**Plasma proteome of male C57BL/6J mice on chow or high-fat diet, sedentary or treadmill-trained**

Male C57BL/6J mice ate either standard chow (12% of calories from fat) or a 45%-fat diet freely for 10 weeks. Within each diet, mice stayed sedentary or ran on a treadmill three times a week for 40 minutes, either as steady endurance running or as high-intensity interval training. The study ran two exercise schedules, one starting exercise together with the diet and one adding it after 10 weeks of diet; this page covers one of those cohorts. Undepleted plasma was digested and measured by label-free data-independent acquisition.

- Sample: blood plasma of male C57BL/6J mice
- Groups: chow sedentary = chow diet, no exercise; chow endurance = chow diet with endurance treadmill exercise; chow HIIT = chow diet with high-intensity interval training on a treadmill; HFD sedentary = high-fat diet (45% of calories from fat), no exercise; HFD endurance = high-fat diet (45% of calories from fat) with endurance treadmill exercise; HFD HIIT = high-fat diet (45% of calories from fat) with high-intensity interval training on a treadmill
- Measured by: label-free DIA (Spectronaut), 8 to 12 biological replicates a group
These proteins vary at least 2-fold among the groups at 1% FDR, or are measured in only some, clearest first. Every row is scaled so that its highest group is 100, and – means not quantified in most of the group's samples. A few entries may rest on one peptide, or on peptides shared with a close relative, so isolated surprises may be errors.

Alpha-1-antitrypsin 1-5 (Serpina1e) [Q00898]: chow sedentary = 85, chow endurance = 98, chow HIIT = 100, HFD sedentary = 12, HFD endurance = 63, HFD HIIT = 68; Fructose-bisphosphate aldolase B (Aldob) [Q91Y97]: chow sedentary = 11, chow endurance = 3, chow HIIT = 17, HFD sedentary = 100, HFD endurance = 17, HFD HIIT = 26; Apolipoprotein E (Apoe) [P08226]: chow sedentary = 31, chow endurance = 33, chow HIIT = 34, HFD sedentary = 100, HFD endurance = 52, HFD HIIT = 49; Apolipoprotein C-II (Apoc2) [Q05020]: chow sedentary = 40, chow endurance = 39, chow HIIT = 35, HFD sedentary = 100, HFD endurance = 80, HFD HIIT = 84; Apolipoprotein M (Apom) [Q9Z1R3]: chow sedentary = 88, chow endurance = 95, chow HIIT = 100, HFD sedentary = 47, HFD endurance = 62, HFD HIIT = 54; Leukemia inhibitory factor receptor (Lifr) [P42703]: chow sedentary = 94, chow endurance = 94, chow HIIT = 100, HFD sedentary = 34, HFD endurance = 74, HFD HIIT = 70; Complement factor D (Cfd) [P03953]: chow sedentary = 84, chow endurance = 100, chow HIIT = 95, HFD sedentary = 40, HFD endurance = 60, HFD HIIT = 57; Immunoglobulin heavy constant alpha (Igha) [A0A0A6YXW6]: chow sedentary = 85, chow endurance = 79, chow HIIT = 100, HFD sedentary = 28, HFD endurance = 29, HFD HIIT = 26; Complement component C8 beta chain (C8b) [Q8BH35]: chow sedentary = 87, chow endurance = 100, chow HIIT = 100, HFD sedentary = 42, HFD endurance = 82, HFD HIIT = 85; Apolipoprotein C-I (Apoc1) [P34928]: chow sedentary = 53, chow endurance = 56, chow HIIT = 49, HFD sedentary = 100, HFD endurance = 76, HFD HIIT = 74; Thyroxine-binding globulin (Serpina7) [P61939]: chow sedentary = 36, chow endurance = 39, chow HIIT = 33, HFD sedentary = 100, HFD endurance = 37, HFD HIIT = 33; Serum amyloid P-component (Apcs) [P12246]: chow sedentary = 54, chow endurance = 100, chow HIIT = 78, HFD sedentary = 28, HFD endurance = 53, HFD HIIT = 38; Epidermal growth factor receptor (Egfr) [Q01279]: chow sedentary = 88, chow endurance = 95, chow HIIT = 100, HFD sedentary = 46, HFD endurance = 82, HFD HIIT = 77; Serum amyloid A-4 protein (Saa4) [P31532]: chow sedentary = 46, chow endurance = 60, chow HIIT = 59, HFD sedentary = 100, HFD endurance = 92, HFD HIIT = 80; Serum paraoxonase/arylesterase 1 (Pon1) [P52430]: chow sedentary = 49, chow endurance = 50, chow HIIT = 45, HFD sedentary = 100, HFD endurance = 62, HFD HIIT = 69; Fatty acid-binding protein, adipocyte (Fabp4) [P04117]: chow sedentary = –, chow endurance = 29, chow HIIT = –, HFD sedentary = 100, HFD endurance = 44, HFD HIIT = 43; Apolipoprotein N (Apon) [G3X9D6]: chow sedentary = 47, chow endurance = 58, chow HIIT = 52, HFD sedentary = 100, HFD endurance = 68, HFD HIIT = 75.
Apolipoprotein A-II (Apoa2) [P09813]: chow sedentary = 53, chow endurance = 53, chow HIIT = 48, HFD sedentary = 100, HFD endurance = 66, HFD HIIT = 66; Immunoglobulin heavy constant gamma 2C (Ighg2c) [F6TQW2]: chow sedentary = 70, chow endurance = 47, chow HIIT = 37, HFD sedentary = 39, HFD endurance = 100, HFD HIIT = 72; Major urinary protein 1,Major urinary protein 7 (Fragment),Major urinary protein 7 (Mup7) [Q58EV3]: chow sedentary = 80, chow endurance = 78, chow HIIT = 100, HFD sedentary = 38, HFD endurance = 84, HFD HIIT = 80; Immunoglobulin heavy variable 1-52,Immunoglobulin heavy variable 1-52 (Ighv1-52) [A0A0A6YXC3]: chow sedentary = 62, chow endurance = 77, chow HIIT = –, HFD sedentary = 63, HFD endurance = 100, HFD HIIT = 46; Immunoglobulin heavy variable 1-80 (Ighv1-80) [A0A075B5Y3]: chow sedentary = 69, chow endurance = 44, chow HIIT = –, HFD sedentary = 56, HFD endurance = 100, HFD HIIT = 95; Major urinary protein 20 (Mup20) [Q5FW60]: chow sedentary = 100, chow endurance = 85, chow HIIT = 90, HFD sedentary = 47, HFD endurance = 69, HFD HIIT = 78.

Sedentary high-fat-fed mice show the highest levels of aldolase B, apolipoprotein E, thyroxine-binding globulin and several other apolipoproteins (C-I, C-II, A-II, N), along with paraoxonase 1. They show the lowest levels of the serpin alpha-1-antitrypsin 1-5, adipsin (Cfd), soluble LIF receptor, apolipoprotein M and major urinary proteins. In both exercised high-fat groups many of these proteins sit partway back toward chow levels, most clearly alpha-1-antitrypsin 1-5. The adipocyte protein Fabp4 is highest on the high-fat diet and was not detected in two of the chow groups.